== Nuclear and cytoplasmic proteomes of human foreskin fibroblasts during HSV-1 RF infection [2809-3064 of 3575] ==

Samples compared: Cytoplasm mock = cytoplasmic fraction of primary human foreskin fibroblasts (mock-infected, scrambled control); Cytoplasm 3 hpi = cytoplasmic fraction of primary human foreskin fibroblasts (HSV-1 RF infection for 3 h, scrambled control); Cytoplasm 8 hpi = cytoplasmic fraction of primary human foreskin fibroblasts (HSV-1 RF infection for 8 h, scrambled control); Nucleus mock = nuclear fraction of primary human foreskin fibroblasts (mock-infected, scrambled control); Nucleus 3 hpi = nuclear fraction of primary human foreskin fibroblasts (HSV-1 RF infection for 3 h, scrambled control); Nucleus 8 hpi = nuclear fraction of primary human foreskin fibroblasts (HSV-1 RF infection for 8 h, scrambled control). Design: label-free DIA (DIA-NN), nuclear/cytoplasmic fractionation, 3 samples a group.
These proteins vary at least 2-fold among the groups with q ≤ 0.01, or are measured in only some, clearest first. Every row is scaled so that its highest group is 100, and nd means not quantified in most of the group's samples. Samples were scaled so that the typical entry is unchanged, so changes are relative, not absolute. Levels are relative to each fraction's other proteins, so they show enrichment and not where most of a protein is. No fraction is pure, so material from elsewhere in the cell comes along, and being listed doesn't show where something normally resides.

Symbol	Protein id	Protein name	Cytoplasm mock	Cytoplasm 3 hpi	Cytoplasm 8 hpi	Nucleus mock	Nucleus 3 hpi	Nucleus 8 hpi
CPSF6	Q16630	Cleavage and polyadenylation specificity factor subunit 6	63	65	68	100	75	42
KMT2D	O14686	Histone-lysine N-methyltransferase 2D	nd	100	57	38	41	19
GGA3	Q9NZ52	ADP-ribosylation factor-binding protein GGA3	88	92	100	38	nd	nd
MRPL46	Q9H2W6	Large ribosomal subunit protein mL46	100	93	97	43	nd	43
DTYMK	P23919	Thymidylate kinase	93	88	100	19	nd	nd
SYVN1	Q86TM6	E3 ubiquitin-protein ligase synoviolin	100	87	88	68	nd	39
STXBP1	P61764	Syntaxin-binding protein 1	94	100	96	59	53	47
BUD23	O43709	18S rRNA (guanine-N(7))-methyltransferase	44	31	39	100	99	52
TAPBP	O15533	Tapasin	61	46	49	81	74	100
MAP2	P11137	Microtubule-associated protein 2	29	42	41	nd	64	100
TMEM168	Q9H0V1	Transmembrane protein 168	36	30	42	100	82	88
LRRFIP2	Q9Y608	Leucine-rich repeat flightless-interacting protein 2	45	54	46	100	89	78
CPS1	P31327	Carbamoyl-phosphate synthase [ammonia], mitochondrial	28	40	27	35	nd	100
GOSR2	O14653	Golgi SNAP receptor complex member 2	99	100	98	36	36	61
TMX2	Q9Y320	Thioredoxin-related transmembrane protein 2	100	96	98	54	41	49
SELENOF	O60613	Selenoprotein F	93	95	100	41	45	48
SLC25A5	P05141	ADP/ATP translocase 2	97	94	100	50	48	67
MT-ND1	P03886	NADH-ubiquinone oxidoreductase chain 1	47	38	46	52	77	100
PARP14	Q460N5	Protein mono-ADP-ribosyltransferase PARP14	46	40	39	nd	100	nd
TMEM126A	Q9H061	Transmembrane protein 126A	55	47	59	80	100	86
SEL1L	Q9UBV2	Protein sel-1 homolog 1	100	95	100	31	nd	nd
EFNB1	P98172	Ephrin-B1	34	37	51	84	88	100
MCRS1	Q96EZ8	Microspherule protein 1	nd	nd	nd	84	100	38
WIZ	O95785	Protein Wiz	nd	28	nd	100	83	61
NUDT21	O43809	Cleavage and polyadenylation specificity factor subunit 5	48	44	56	92	100	57
WDR25	Q64LD2	WD repeat-containing protein 25	nd	nd	nd	76	100	33
TUBGCP6	Q96RT7	Gamma-tubulin complex component 6	100	68	94	nd	30	nd
NME3	Q13232	Nucleoside diphosphate kinase 3	40	33	40	43	65	100
EFHD2	Q96C19	EF-hand domain-containing protein D2	41	45	42	65	100	57
PDXDC1	Q6P996	Pyridoxal-dependent decarboxylase domain-containing protein 1	98	92	100	23	34	nd
RNF123	Q5XPI4	E3 ubiquitin-protein ligase RNF123	82	77	100	41	35	nd
TOLLIP	Q9H0E2	Toll-interacting protein	100	91	85	45	47	76
ALKBH5	Q6P6C2	RNA demethylase ALKBH5	42	53	55	92	100	65
NEDD1	Q8NHV4	Protein NEDD1	100	91	97	49	48	39
SLC4A7	Q9Y6M7	Sodium bicarbonate cotransporter 3	50	55	46	79	100	64
TMEM165	Q9HC07	Putative divalent cation/proton antiporter TMEM165	49	56	51	100	97	83
VPS39	Q96JC1	Vam6/Vps39-like protein	87	88	100	43	48	63
LUZP1	Q86V48	Leucine zipper protein 1	60	63	64	45	73	100
CHMP1B	Q7LBR1	Charged multivesicular body protein 1b	79	68	72	37	27	100
SLC67A1	Q96BI1	Solute carrier family 67 member A1	95	97	100	59	45	47
TPST1	O60507	Protein-tyrosine sulfotransferase 1	47	48	43	100	95	73
RBMX2	Q9Y388	RNA-binding motif protein, X-linked 2	nd	28	nd	100	77	44
MED13L	Q71F56	Mediator of RNA polymerase II transcription subunit 13-like	nd	nd	nd	75	100	46
RBMS2	Q15434	RNA-binding motif, single-stranded-interacting protein 2	47	55	45	94	100	74
LDLR	P01130	Low-density lipoprotein receptor	100	98	100	32	44	nd
ENDOD1	O94919	Endonuclease domain-containing 1 protein	99	88	100	74	63	36
BCAP31	P51572	B-cell receptor-associated protein 31	100	94	90	52	44	62
CYFIP2	Q96F07	Cytoplasmic FMR1-interacting protein 2	90	94	100	46	35	35
DNAJA1	P31689	DnaJ homolog subfamily A member 1	61	62	52	43	45	100
TPM1	P09493	Tropomyosin alpha-1 chain	26	37	29	100	51	38
EIF1AY/EIF1AX	O14602	Eukaryotic translation initiation factor 1A, Y-chromosomal	93	100	99	62	38	54
TRIO	O75962	Triple functional domain protein	95	99	100	34	nd	nd
CUL3	Q13618	Cullin-3	100	93	97	57	57	44
KMT2C	Q8NEZ4	Histone-lysine N-methyltransferase 2C	86	74	100	40	46	nd
LRCH2	Q5VUJ6	Leucine-rich repeat and calponin homology domain-containing protein 2	26	27	nd	93	100	63
TSSC4	Q9Y5U2	U5 small nuclear ribonucleoprotein TSSC4	45	41	44	62	100	nd
NCAPD3	P42695	Condensin-2 complex subunit D3	67	nd	25	97	100	nd
TUBGCP4	Q9UGJ1	Gamma-tubulin complex component 4	29	33	35	nd	nd	100
DCTN5	Q9BTE1	Dynactin subunit 5	76	100	64	30	nd	nd
HMGCS1	Q01581	Hydroxymethylglutaryl-CoA synthase, cytoplasmic	97	93	100	35	14	nd
NABP2	Q9BQ15	SOSS complex subunit B1	nd	nd	nd	55	100	47
CDC42EP2	O14613	Cdc42 effector protein 2	89	82	100	nd	29	35
CD151	P48509	CD151 antigen	100	80	67	39	39	49
RBM7	Q9Y580	RNA-binding protein 7	nd	nd	nd	100	94	45
CUL2	Q13617	Cullin-2	99	100	95	48	48	44
SDK1	Q7Z5N4	Protein sidekick-1	38	nd	nd	95	100	nd
DHCR7	Q9UBM7	7-dehydrocholesterol reductase	99	92	100	72	48	63
BCL7A/BCL7B	Q4VC05	B-cell CLL/lymphoma 7 protein family member A	nd	nd	nd	59	100	23
ISG20L2	Q9H9L3	Interferon-stimulated 20 kDa exonuclease-like 2	70	100	96	36	39	32
WDR46	O15213	WD repeat-containing protein 46	nd	nd	51	86	100	98
JCAD	Q9P266	Junctional cadherin 5-associated protein	45	43	47	100	83	64
PNPLA6	Q8IY17	Patatin-like phospholipase domain-containing protein 6	96	93	100	64	51	49
SLC8B1	Q6J4K2	Mitochondrial sodium/calcium exchanger protein	30	nd	nd	86	100	96
MRPS16	Q9Y3D3	Small ribosomal subunit protein bS16m	90	93	100	48	nd	nd
EPM2AIP1	Q7L775	EPM2A-interacting protein 1	100	81	93	42	44	nd
DAD1	P61803	Dolichyl-diphosphooligosaccharide--protein glycosyltransferase subunit DAD1	80	94	100	69	36	48
VBP1	P61758	Prefoldin subunit 3	100	100	94	43	nd	nd
ANTXR1	Q9H6X2	Anthrax toxin receptor 1	100	63	65	29	nd	nd
FAM3A	P98173	Protein FAM3A	36	nd	nd	100	91	69
SYNPO	Q8N3V7	Synaptopodin	51	47	51	59	100	92
MLEC	Q14165	Malectin	96	100	98	51	49	54
USP24	Q9UPU5	Ubiquitin carboxyl-terminal hydrolase 24	91	97	100	23	69	58
TRIM33	Q9UPN9	E3 ubiquitin-protein ligase TRIM33	47	35	75	100	99	nd
DHX29	Q7Z478	ATP-dependent RNA helicase DHX29	100	99	100	77	46	81
RPL21	P46778	Large ribosomal subunit protein eL21	84	84	100	59	45	54
ZNF865	P0CJ78	Zinc finger protein 865	36	nd	59	94	100	81
MRPS5	P82675	Small ribosomal subunit protein uS5m	88	86	100	38	37	74
GHITM	Q9H3K2	Growth hormone-inducible transmembrane protein	56	48	47	100	90	97
MON2	Q7Z3U7	Protein MON2 homolog	93	95	100	27	36	nd
SYNM	O15061	Synemin	32	43	nd	81	77	100
PIP4K2A	P48426	Phosphatidylinositol 5-phosphate 4-kinase type-2 alpha	65	50	67	100	99	84
RPS27L	Q71UM5	Ribosomal protein eS27-like	32	42	32	89	53	100
GPX4	P36969	Phospholipid hydroperoxide glutathione peroxidase GPX4	99	97	100	40	46	95
POU2F1	P14859	POU domain, class 2, transcription factor 1	30	nd	24	nd	nd	100
FXR2	P51116	RNA-binding protein FXR2	48	49	51	100	44	60
HIP1R	O75146	Huntingtin-interacting protein 1-related protein	54	48	38	66	63	100
SMC4	Q9NTJ3	Structural maintenance of chromosomes protein 4	93	100	91	72	75	39
SELENOS	Q9BQE4	Selenoprotein S	81	100	52	36	nd	nd
UQCRFS1	P47985	Cytochrome b-c1 complex subunit Rieske, mitochondrial	92	97	100	49	49	83
GPATCH11	Q8N954	G patch domain-containing protein 11	38	45	43	82	100	nd
DAP3	P51398	Small ribosomal subunit protein mS29	96	100	93	33	nd	nd
STX10	O60499	Syntaxin-10	64	100	59	63	32	46
USP9Y/USP9X	O00507	Ubiquitin carboxyl-terminal hydrolase 9Y	100	96	100	41	40	51
SNX8	Q9Y5X2	Sorting nexin-8	100	89	100	36	nd	39
PSG5	Q15238	Pregnancy-specific beta-1-glycoprotein 5	100	45	nd	nd	nd	nd
TP53BP2	Q13625	Apoptosis-stimulating of p53 protein 2	37	38	40	100	86	64
PIGN	O95427	GPI ethanolamine phosphate transferase 1	38	50	58	100	81	nd
FRG1	Q14331	Protein FRG1	47	40	41	100	89	49
TXLNG	Q9NUQ3	Gamma-taxilin	100	82	93	42	61	49
IKBKB	O14920	Inhibitor of nuclear factor kappa-B kinase subunit beta	37	39	36	100	nd	34
P3H4	Q92791	Endoplasmic reticulum protein SC65	100	93	98	33	51	45
SYNJ1	O43426	Synaptojanin-1	39	37	79	82	100	76
CIRBP	Q14011	Cold-inducible RNA-binding protein	67	100	64	31	63	34
ELP3	Q9H9T3	Elongator complex protein 3	44	42	43	100	nd	nd
RBIS	Q8N0T1	Ribosomal biogenesis factor	56	40	34	100	90	nd
UBIAD1	Q9Y5Z9	UbiA prenyltransferase domain-containing protein 1	43	60	45	100	93	82
TFB1M	Q8WVM0	Dimethyladenosine transferase 1, mitochondrial	31	31	37	72	nd	100
SLC8A1	P32418	Sodium/calcium exchanger 1	47	53	60	74	86	100
EIF4G3	O43432	Eukaryotic translation initiation factor 4 gamma 3	97	100	92	29	25	27
ARL14EP	Q8N8R7	ARL14 effector protein	34	nd	37	80	100	nd
ITGA3	P26006	Integrin alpha-3	93	100	95	48	57	56
COL22A1	Q8NFW1	Collagen alpha-1(XXII) chain	64	100	71	33	48	57
THEM6	Q8WUY1	Protein THEM6	89	91	100	73	69	33
HTRA1	Q92743	Serine protease HTRA1	46	36	nd	100	79	33
STX18	Q9P2W9	Syntaxin-18	100	100	93	42	nd	nd
FMR1	Q06787	Fragile X messenger ribonucleoprotein 1	42	45	47	100	42	46
TRAPPC8	Q9Y2L5	Trafficking protein particle complex subunit 8	100	91	96	47	37	44
AXL	P30530	Tyrosine-protein kinase receptor UFO	100	65	30	97	47	nd
CMAS	Q8NFW8	N-acylneuraminate cytidylyltransferase	87	99	100	56	60	35
ADAM12	O43184	Disintegrin and metalloproteinase domain-containing protein 12	47	41	33	100	50	nd
TBX3	O15119	T-box transcription factor TBX3	78	67	38	81	100	79
ITPR2	Q14571	Inositol 1,4,5-trisphosphate-gated calcium channel ITPR2	34	51	36	nd	56	100
MED14	O60244	Mediator of RNA polymerase II transcription subunit 14	nd	nd	10	71	100	63
MAP1LC3A	Q9H492	Microtubule-associated protein 1 light chain 3 alpha	100	94	78	43	39	55
KAT7	O95251	Histone acetyltransferase KAT7	32	40	nd	100	97	55
MTPAP	Q9NVV4	Poly(A) RNA polymerase, mitochondrial	44	50	50	56	100	nd
EML3	Q32P44	Echinoderm microtubule-associated protein-like 3	100	90	99	nd	57	48
MRPL2	Q5T653	Large ribosomal subunit protein uL2m	87	100	96	43	nd	nd
CHPF2	Q9P2E5	Chondroitin sulfate glucuronyltransferase	33	32	28	100	86	78
DIP2B	Q9P265	Disco-interacting protein 2 homolog B	100	100	92	56	40	nd
MPHOSPH6	Q99547	M-phase phosphoprotein 6	nd	nd	nd	100	87	46
COX15	Q7KZN9	Heme A synthase COX15	28	nd	35	78	69	100
NUFIP2	Q7Z417	FMR1-interacting protein NUFIP2	48	49	54	68	55	100
UHRF1	Q96T88	E3 ubiquitin-protein ligase UHRF1	100	93	74	80	74	47
NBR1	Q14596	Next to BRCA1 gene 1 protein	nd	nd	28	100	64	60
LTV1	Q96GA3	Protein LTV1 homolog	93	100	88	52	nd	41
PTPMT1	Q8WUK0	Phosphatidylglycerophosphatase and protein-tyrosine phosphatase 1	65	100	92	51	41	39
ARNT	P27540	Aryl hydrocarbon receptor nuclear translocator	45	42	33	nd	nd	100
IFIT2	P09913	Interferon-induced protein with tetratricopeptide repeats 2	37	nd	100	nd	nd	nd
WAC	Q9BTA9	WW domain-containing adapter protein with coiled-coil	41	33	41	82	100	nd
SH3PXD2B	A1X283	SH3 and PX domain-containing protein 2B	92	100	96	43	nd	nd
KMT2B	Q9UMN6	Histone-lysine N-methyltransferase 2B	68	100	nd	32	32	nd
ABLIM3	O94929	Actin-binding LIM protein 3	59	54	45	100	80	40
RNF40	O75150	E3 ubiquitin-protein ligase BRE1B	48	54	48	100	89	48
RAB33B	Q9H082	Ras-related protein Rab-33B	97	100	96	62	49	59
PGK2	P07205	Phosphoglycerate kinase 2	100	nd	nd	nd	31	nd
TMSB10	P63313	Thymosin beta-10	29	100	53	nd	nd	nd
CWC27	Q6UX04	Spliceosome-associated protein CWC27 homolog	31	29	51	100	86	nd
RHBDD2	Q6NTF9	Rhomboid domain-containing protein 2	68	58	34	100	77	94
INTS6	Q9UL03	Integrator complex subunit 6	nd	41	nd	89	100	47
NME7	Q9Y5B8	Nucleoside diphosphate kinase homolog 7	87	83	100	41	57	93
POLR3C	Q9BUI4	DNA-directed RNA polymerase III subunit RPC3	36	45	49	81	100	40
DEGS1	O15121	Sphingolipid delta(4)-desaturase DES1	100	81	90	44	46	56
FOSL1	P15407	Fos-related antigen 1	88	100	70	nd	nd	40
CLIC2	O15247	Chloride intracellular channel protein 2	53	42	43	55	74	100
SARM1	Q6SZW1	NAD(+) hydrolase SARM1	45	54	50	66	73	100
RPS28	P62857	Small ribosomal subunit protein eS28	89	94	100	46	44	48
RTF2	Q9BY42	Replication termination factor 2	100	81	67	40	49	nd
MSN	P26038	Moesin	52	50	53	76	78	100
UBL3	O95164	Ubiquitin-like protein 3	100	88	68	45	nd	nd
SEC24D	O94855	Protein transport protein Sec24D	96	94	100	33	42	42
HERC2	O95714	E3 ubiquitin-protein ligase HERC2	44	48	49	62	56	100
MRPL45	Q9BRJ2	Large ribosomal subunit protein mL45	99	93	100	48	nd	nd
BLM	P54132	RecQ-like DNA helicase BLM	100	85	96	42	48	32
OR2T1	O43869	Olfactory receptor 2T1	63	100	65	49	47	35
MRPL41	Q8IXM3	Large ribosomal subunit protein mL41	94	100	94	29	48	nd
LLPH	Q9BRT6	Protein LLP homolog	nd	nd	nd	94	100	59
DHX38	Q92620	Pre-mRNA-splicing factor ATP-dependent RNA helicase PRP16	64	72	77	100	91	50
CSRP2	Q16527	Cysteine and glycine-rich protein 2	100	91	91	53	57	47
CCNT2	O60583	Cyclin-T2	nd	nd	31	100	85	34
HK2	P52789	Hexokinase-2	59	57	51	45	64	100
HDGFL2	Q7Z4V5	Hepatoma-derived growth factor-related protein 2	99	100	98	84	73	45
RANBP6	O60518	Ran-binding protein 6	48	66	56	100	89	98
GPNMB	Q14956	Transmembrane glycoprotein NMB	100	69	78	48	49	53
NCOA6	Q14686	Nuclear receptor coactivator 6	nd	nd	nd	100	96	43
SIDT2	Q8NBJ9	SID1 transmembrane family member 2	52	34	55	100	95	76
NMNAT1	Q9HAN9	Nicotinamide/nicotinic acid mononucleotide adenylyltransferase 1	51	54	47	93	100	98
FDFT1	P37268	Squalene synthase	100	96	83	48	59	48
SLC38A10	Q9HBR0	Solute carrier family 38 member 10	37	46	30	100	68	71
JUP	P14923	Junction plakoglobin	31	59	58	100	79	88
RNF214	Q8ND24	RING finger protein 214	85	90	100	33	nd	nd
AFAP1	Q8N556	Actin filament-associated protein 1	85	85	85	49	53	100
ALDH3A2	P51648	Aldehyde dehydrogenase family 3 member A2	92	100	93	41	52	64
SMAD5	Q99717	Mothers against decapentaplegic homolog 5	99	100	84	nd	46	39
AFDN	P55196	Afadin	81	94	100	43	nd	nd
HECTD3	Q5T447	E3 ubiquitin-protein ligase HECTD3	100	96	97	47	nd	nd
TMF1	P82094	TATA element modulatory factor	98	100	78	34	nd	nd
ASAH1	Q13510	Acid ceramidase	91	100	98	38	nd	nd
TOP2A	P11388	DNA topoisomerase 2-alpha	nd	nd	nd	71	92	100
SNIP1	Q8TAD8	Smad nuclear-interacting protein 1	33	30	nd	100	74	60
RPL9	P32969	Large ribosomal subunit protein uL6	93	100	99	79	49	58
RAP2C	Q9Y3L5	Ras-related protein Rap-2c	48	47	49	100	89	98
MRPL22	Q9NWU5	Large ribosomal subunit protein uL22m	96	96	100	51	nd	nd
CDC42EP3	Q9UKI2	Cdc42 effector protein 3	100	80	50	nd	nd	nd
KIF1C	O43896	Kinesin-like protein KIF1C	82	100	93	41	nd	nd
RSBN1	Q5VWQ0	Lysine-specific demethylase 9	nd	nd	nd	93	100	41
ACTR6	Q9GZN1	Actin-related protein 6	nd	nd	nd	92	100	45
STARD3NL	O95772	STARD3 N-terminal-like protein	97	72	100	50	46	46
TMEM120A	Q9BXJ8	Transmembrane protein 120A	45	46	57	75	72	100
SMC5	Q8IY18	Structural maintenance of chromosomes protein 5	nd	43	nd	100	97	87
GCC2	Q8IWJ2	GRIP and coiled-coil domain-containing protein 2	91	100	96	35	62	36
MAU2	Q9Y6X3	MAU2 chromatid cohesion factor homolog	nd	32	nd	100	98	58
SERPINB1	P30740	Leukocyte elastase inhibitor	97	93	100	nd	nd	50
EHBP1	Q8NDI1	EH domain-binding protein 1	47	47	48	nd	100	nd
BRCC3	P46736	Lys-63-specific deubiquitinase BRCC36	100	76	96	63	38	nd
TAX1BP1	Q86VP1	Tax1-binding protein 1	35	nd	nd	100	75	52
EXT1	Q16394	Exostosin-1	51	47	46	100	78	75
STARD3	Q14849	StAR-related lipid transfer protein 3	92	100	nd	40	52	84
ZFHX3	Q15911	Zinc finger homeobox protein 3	nd	nd	nd	85	100	45
XYLT1	Q86Y38	Xylosyltransferase 1	38	35	nd	100	70	nd
SMAD3	P84022	Mothers against decapentaplegic homolog 3	100	97	76	61	66	40
MPZL1	O95297	Myelin protein zero-like protein 1	97	100	86	28	45	nd
ABCC3	O15438	ATP-binding cassette sub-family C member 3	42	47	37	100	91	72
PLP2	Q04941	Proteolipid protein 2	89	94	100	58	38	42
SERPINF1	P36955	Pigment epithelium-derived factor	71	43	73	81	100	nd
GADD45GIP1	Q8TAE8	Large ribosomal subunit protein mL64	90	100	90	39	nd	nd
MRPS22	P82650	Small ribosomal subunit protein mS22	96	100	99	42	nd	nd
CRTC3	Q6UUV7	CREB-regulated transcription coactivator 3	95	91	100	nd	32	nd
GAS6	Q14393	Growth arrest-specific protein 6	100	39	nd	63	nd	nd
RRAGA	Q7L523	Ras-related GTP-binding protein A	99	90	100	56	55	46
KPNA4	O00629	Importin subunit alpha-3	50	49	57	75	100	83
LPCAT1	Q8NF37	Lysophosphatidylcholine acyltransferase 1	92	95	100	53	46	66
METTL16	Q86W50	RNA N(6)-adenosine-methyltransferase METTL16	40	56	70	90	100	85
ADA	P00813	Adenosine deaminase	92	100	97	46	58	44
ZFP36L1	Q07352	mRNA decay activator protein ZFP36L1	56	76	100	nd	nd	nd
PRPSAP1	Q14558	Phosphoribosyl pyrophosphate synthase-associated protein 1	85	77	100	34	60	nd
OCRL	Q01968	Inositol polyphosphate 5-phosphatase OCRL	95	94	100	38	nd	nd
TBC1D8B	Q0IIM8	TBC1 domain family member 8B	42	35	37	84	100	84
NR2F2	P24468	COUP transcription factor 2	100	78	54	34	nd	70
ODR4	Q5SWX8	Protein odr-4 homolog	46	38	57	nd	100	76
POLB	P06746	DNA polymerase beta	40	44	40	65	100	nd
COL16A1	Q07092	Collagen alpha-1(XVI) chain	38	39	38	75	nd	100
NCAPH	Q15003	Condensin complex subunit 2	34	38	35	57	77	100
NRDE2	Q9H7Z3	Nuclear exosome regulator NRDE2	41	43	67	100	94	97
ARHGEF17	Q96PE2	Rho guanine nucleotide exchange factor 17	99	98	100	67	48	68
ADGRA2	Q96PE1	Adhesion G protein-coupled receptor A2	46	41	33	69	55	100
FBN1	P35555	Fibrillin-1	47	32	nd	100	nd	nd
MED19	A0JLT2	Mediator of RNA polymerase II transcription subunit 19	nd	nd	nd	78	100	61
TIMM29	Q9BSF4	Mitochondrial import inner membrane translocase subunit Tim29	76	69	89	38	77	100
TMCO3	Q6UWJ1	Transmembrane and coiled-coil domain-containing protein 3	nd	34	nd	91	100	85
ERAL1	O75616	GTPase Era, mitochondrial	84	96	100	nd	48	nd
LOXL3	P58215	Lysyl oxidase homolog 3	100	95	37	nd	nd	nd
COPS2	P61201	COP9 signalosome complex subunit 2	99	99	100	55	46	58
LARP4	Q71RC2	La-related protein 4	98	100	96	49	56	99
ATRN	O75882	Attractin	100	69	41	nd	nd	nd
CLTA	P09496	Clathrin light chain A	56	46	50	100	77	100